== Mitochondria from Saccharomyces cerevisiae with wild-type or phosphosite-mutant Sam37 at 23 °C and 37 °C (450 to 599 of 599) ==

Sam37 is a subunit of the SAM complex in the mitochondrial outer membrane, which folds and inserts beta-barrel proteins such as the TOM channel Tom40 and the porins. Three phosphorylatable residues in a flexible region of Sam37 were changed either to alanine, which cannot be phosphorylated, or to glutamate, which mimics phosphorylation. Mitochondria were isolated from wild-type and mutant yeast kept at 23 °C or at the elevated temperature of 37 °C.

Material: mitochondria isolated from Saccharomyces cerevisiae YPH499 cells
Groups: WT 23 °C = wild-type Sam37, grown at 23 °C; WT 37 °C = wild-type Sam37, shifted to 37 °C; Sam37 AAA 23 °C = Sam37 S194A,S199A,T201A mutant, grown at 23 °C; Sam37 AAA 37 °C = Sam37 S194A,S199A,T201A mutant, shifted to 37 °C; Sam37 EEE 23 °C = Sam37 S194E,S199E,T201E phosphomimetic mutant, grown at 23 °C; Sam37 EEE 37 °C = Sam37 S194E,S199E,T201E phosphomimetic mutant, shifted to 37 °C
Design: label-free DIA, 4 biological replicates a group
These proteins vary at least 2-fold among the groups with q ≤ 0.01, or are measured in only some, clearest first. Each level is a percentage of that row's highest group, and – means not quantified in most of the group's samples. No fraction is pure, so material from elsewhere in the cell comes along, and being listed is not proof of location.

gene,description,WT 23 °C,WT 37 °C,Sam37 AAA 23 °C,Sam37 AAA 37 °C,Sam37 EEE 23 °C,Sam37 EEE 37 °C
NHP2,H/ACA ribonucleoprotein complex subunit NHP2,100,33,90,54,85,58
YLR179C,Uncharacterized protein YLR179C,–,100,–,83,26,83
HAL5,Serine/threonine-protein kinase HAL5,47,88,49,99,66,100
ARC18,Actin-related protein 2/3 complex subunit 3,38,67,47,77,42,100
YGR250C,Uncharacterized RNA-binding protein YGR250C,32,59,32,74,23,100
HBN1,Putative nitroreductase HBN1,85,100,84,81,61,39
VID27,Vacuolar import and degradation protein 27,91,47,81,52,100,56
UBP6,Ubiquitin carboxyl-terminal hydrolase 6,38,67,51,71,42,100
COQ9,"Ubiquinone biosynthesis protein COQ9, mitochondrial",100,55,98,48,82,51
ODC2,Mitochondrial 2-oxodicarboxylate carrier 2,100,66,80,53,78,50
YMC2,"Carrier protein YMC2, mitochondrial",100,67,87,66,82,43
PAM1,Protein PAM1,47,80,57,86,62,100
MRPS12,Small ribosomal subunit protein uS12m,100,54,74,45,72,43
PUT4,Proline-specific permease,81,35,90,39,100,56
MRX5,MIOREX complex component 5,100,73,92,62,78,44
FRE5,Ferric reductase transmembrane component 5,83,55,86,32,100,41
MRP21,Small ribosomal subunit protein bS21m,100,56,79,50,76,49
AIM2,Protein AIM2,34,100,51,96,50,80
VTC1,Vacuolar transporter chaperone complex subunit 1,100,51,97,43,94,46
TIM50,Mitochondrial import inner membrane translocase subunit TIM50,100,61,94,58,81,48
CYC2,Cytochrome c mitochondrial import factor CYC2,100,67,79,58,81,48
RPN11,Ubiquitin carboxyl-terminal hydrolase RPN11,52,82,56,85,48,100
SDS24,Protein SDS24,52,83,48,92,51,100
SFT1,Protein transport protein SFT1,43,85,63,99,73,100
AVT1,Vacuolar amino acid transporter 1,100,49,96,50,94,56
YGL242C,Ankyrin repeat-containing protein YGL242C,46,94,56,90,53,100
PRE10,Probable proteasome subunit alpha type-7,57,80,48,73,58,100
SAC7,GTPase-activating protein SAC7,70,45,89,48,100,45
FTR1,Plasma membrane iron permease,87,52,100,49,87,41
SEC23,Protein transport protein SEC23,44,65,55,74,65,100
VHC1,Vacuolar cation-chloride cotransporter 1,80,48,100,48,88,48
PMC1,Calcium-transporting ATPase 2,87,52,100,44,93,51
LYS9,"Saccharopine dehydrogenase [NADP(+), L-glutamate-forming]",76,54,100,53,83,49
REG1,Resistance to glucose repression protein 1,–,96,40,96,29,100
IMP2,Mitochondrial inner membrane protease subunit 2,100,69,74,59,67,45
RRT8,Outer spore wall protein RRT8,38,98,47,96,65,100
NUG1,Nuclear GTP-binding protein NUG1,81,45,85,54,100,60
GPB2,Guanine nucleotide-binding protein subunit beta 2,100,58,88,47,68,51
COT1,Vacuolar zinc transporter COT1,75,54,100,44,87,47
ADH5/ADH2/ADH1,Alcohol dehydrogenase 5,48,80,54,81,55,100
LSM1,LSM1-LSM7 complex subunit LSM1,48,70,45,88,56,100
YCR090C,UPF0587 protein YCR090C,–,100,50,97,41,95
SEC16,COPII coat assembly protein SEC16,44,65,47,76,66,100
DEF1,RNA polymerase II degradation factor 1,55,99,48,100,52,93
MTC2,Maintenance of telomere capping protein 2,90,42,88,51,100,46
OGG1,N-glycosylase/DNA lyase,28,100,–,94,–,–
MRN1,RNA-binding protein MRN1,40,64,36,62,53,100
TAM41,"Phosphatidate cytidylyltransferase, mitochondrial",47,94,48,83,48,100
GIN4,Serine/threonine-protein kinase GIN4,46,71,61,92,66,100
PRE9,Proteasome subunit alpha type-3,50,77,67,98,63,100
BIT2,Probable target of rapamycin complex 2 subunit BIT2,27,100,66,78,79,98
ERG3,Delta(7)-sterol 5(6)-desaturase ERG3,44,84,57,100,56,94
PPZ1,Serine/threonine-protein phosphatase PP-Z1,49,87,62,97,67,100
URN1,Pre-mRNA-splicing factor URN1,96,68,100,61,84,47
SCS22,Vesicle-associated membrane protein-associated protein SCS22,25,66,67,80,–,100
DLT1,Defect at low temperature protein 1,100,55,99,48,86,56
FAP7,Adenylate kinase isoenzyme 6 homolog FAP7,40,47,44,43,47,100
RSM18,Small ribosomal subunit protein bS18m,100,40,66,36,69,38
AST2,Protein AST2,100,58,79,50,95,55
SEC2,Rab guanine nucleotide exchange factor SEC2,72,83,57,100,38,96
DCR2,Phosphatase DCR2,73,62,89,44,100,52
CRC1,Mitochondrial carnitine carrier,100,49,63,38,57,36
NHP6A,Non-histone chromosomal protein 6A,75,41,93,47,100,41
SNX4,Sorting nexin-4,57,100,49,82,56,90
AIM3,Altered inheritance of mitochondria protein 3,60,58,36,81,70,100
SIR4,Regulatory protein SIR4,81,99,60,98,39,100
CBK1,Serine/threonine-protein kinase CBK1,50,91,55,87,67,100
YDR387C,Probable metabolite transport protein YDR387C,100,47,100,42,92,48
GAR1,H/ACA ribonucleoprotein complex subunit GAR1,100,36,83,58,100,63
COX1,Cytochrome c oxidase subunit 1,57,100,56,98,45,82
YHR052W-A,Dubious open reading frame,88,100,53,74,48,66
SHS1,Seventh homolog of septin 1,48,70,59,85,70,100
CBF5,H/ACA ribonucleoprotein complex subunit CBF5,100,40,84,57,85,53
PUS6,tRNA pseudouridine(31) synthase,100,72,89,67,77,36
SIS2,Phosphopantothenoylcysteine decarboxylase subunit SIS2,45,82,44,100,44,100
DCP1,mRNA-decapping enzyme subunit 1,–,71,–,71,38,100
COX26,"Cytochrome c oxidase subunit 26, mitochondrial",64,96,49,81,51,100
PEX2,Peroxisomal biogenesis factor 2,100,–,86,–,98,34
SAM4,Homocysteine S-methyltransferase 2,48,97,69,100,49,97
FCY1,Cytosine deaminase,52,100,48,92,52,64
EMP65,Endoplasmic reticulum membrane protein 65,98,44,80,45,100,69
MIM1,Mitochondrial import protein 1,100,74,67,56,57,49
KEL2,Kelch repeat-containing protein 2,45,78,–,91,41,100
UBP7,Ubiquitin carboxyl-terminal hydrolase 7,100,48,72,39,91,48
SMD3,Small nuclear ribonucleoprotein Sm D3,41,84,42,87,39,100
NCR1,NPC intracellular sterol transporter 1-related protein 1,84,56,100,49,94,55
JID1,J domain-containing protein 1,100,72,93,68,88,36
SKY1,Serine/threonine-protein kinase SKY1,–,96,42,100,58,92
VBA4,Vacuolar basic amino acid transporter 4,93,48,100,52,100,57
PRM8,Pheromone-regulated membrane protein 8,44,89,57,100,56,92
FSH3,Family of serine hydrolases 3,53,93,38,91,36,100
YGR237C,Uncharacterized protein YGR237C,48,97,52,100,64,96
KAP104,Importin subunit beta-2,39,91,57,100,–,97
SEC24,Protein transport protein SEC24,49,64,61,79,73,100
FRE8,Probable ferric reductase transmembrane component 8,85,52,100,44,95,53
ARG4,Argininosuccinate lyase,47,100,36,95,47,92
AGE1,ADP-ribosylation factor GTPase-activating protein effector protein 1,100,72,79,66,86,47
NAM7,ATP-dependent helicase NAM7,44,50,44,68,53,100
YOL114C,Putative uncharacterized protein YOL114C,100,60,84,48,72,51
SLM2,"Phosphatidylinositol 4,5-bisphosphate-binding protein SLM2",100,57,76,47,86,57
YPL225W,Protein PBDC1 homolog,69,100,50,95,60,84
YPK1/YPK2,Serine/threonine-protein kinase YPK1,45,84,37,86,41,100
BRX1,Ribosome biogenesis protein BRX1,100,45,84,54,85,62
SRP21,Signal recognition particle subunit SRP21,54,95,75,100,50,99
PKH1,Serine/threonine-protein kinase PKH1,68,78,50,74,55,100
UFD2,E4 ubiquitin-protein ligase UFD2,47,88,54,93,37,100
PEX8,Peroxisomal biogenesis factor 8,93,57,100,35,87,55
GTT1,Glutathione S-transferase 1,91,56,88,49,100,58
VHS2,Protein VHS2,41,89,73,100,73,99
NUP42,Nucleoporin NUP42,100,57,92,59,86,42
FET5,Iron transport multicopper oxidase FET5,74,54,100,47,92,47
RGI1,Respiratory growth induced protein 1,42,78,36,70,47,100
CHS5,Chitin biosynthesis protein CHS5,49,80,58,74,65,100
TRM112,Multifunctional methyltransferase subunit TRM112,50,98,50,96,52,100
PEX3,Peroxisomal biogenesis factor 3,85,50,96,50,100,62
ERG25,C-4 methylsterol oxidase ERG25,35,69,55,100,56,98
PSE1,Importin subunit beta-3,50,88,63,99,55,100
YSC84,Protein YSC84,48,87,52,92,63,100
MAK11,Protein MAK11,100,57,44,44,68,43
SNF5,SWI/SNF chromatin-remodeling complex subunit SNF5,51,91,64,100,48,86
FRE1,Ferric/cupric reductase transmembrane component 1,91,–,100,39,100,–
YPT11,GTP-binding protein YPT11,100,49,95,55,97,56
ATP17,"ATP synthase subunit f, mitochondrial",100,51,69,45,69,46
MED11,Mediator of RNA polymerase II transcription subunit 11,45,80,47,98,59,100
VPS5,Vacuolar protein sorting-associated protein 5,62,100,49,97,59,98
INM2,Inositol monophosphatase 2,48,100,43,77,39,62
ELC1,Elongin-C,55,100,38,78,65,85
HSP42,Heat shock protein 42,42,58,43,58,48,100
APL2,AP-1 complex subunit beta-1,100,55,73,43,78,55
GRX6,Monothiol glutaredoxin-6,67,66,42,72,65,100
YDR179W-A,Uncharacterized protein YDR179W-A,77,47,70,57,100,75
PBS2,MAP kinase kinase PBS2,100,55,84,49,87,40
RTT10,tRNA (34-2'-O)-methyltransferase regulator RTT10,100,55,61,42,87,64
AVT4,Vacuolar amino acid transporter 4,90,54,100,47,87,53
ADY2,Accumulation of dyads protein 2,80,49,97,49,100,82
CRM1,Exportin-1,44,100,65,93,60,92
SNX3,Sorting nexin-3,66,100,55,95,49,99
SIP1,SNF1 protein kinase subunit beta-1,76,100,60,97,45,84
YGR067C,Zinc finger protein YGR067C,45,62,43,100,59,91
MDM31,Mitochondrial distribution and morphology protein 31,100,72,73,60,71,46
UBP3,Ubiquitin carboxyl-terminal hydrolase 3,49,72,64,75,64,100
MRS2,"Magnesium transporter MRS2, mitochondrial",63,100,66,89,50,66
SSF1,Ribosome biogenesis protein SSF1,100,46,82,57,85,61
YHR202W,Uncharacterized protein YHR202W,86,49,100,73,93,47
GAS5,"1,3-beta-glucanosyltransferase GAS5",73,77,54,81,48,100
PHO86,Inorganic phosphate transporter PHO86,50,83,60,93,57,100
YNL115C,Uncharacterized vacuolar membrane protein YNL115C,83,66,100,50,99,58
RPN7,26S proteasome regulatory subunit RPN7,50,64,58,84,53,100
AI3,Intron-encoded DNA endonuclease aI3,100,–,76,–,85,–
HSP30,30 kDa heat shock protein,–,83,–,100,–,83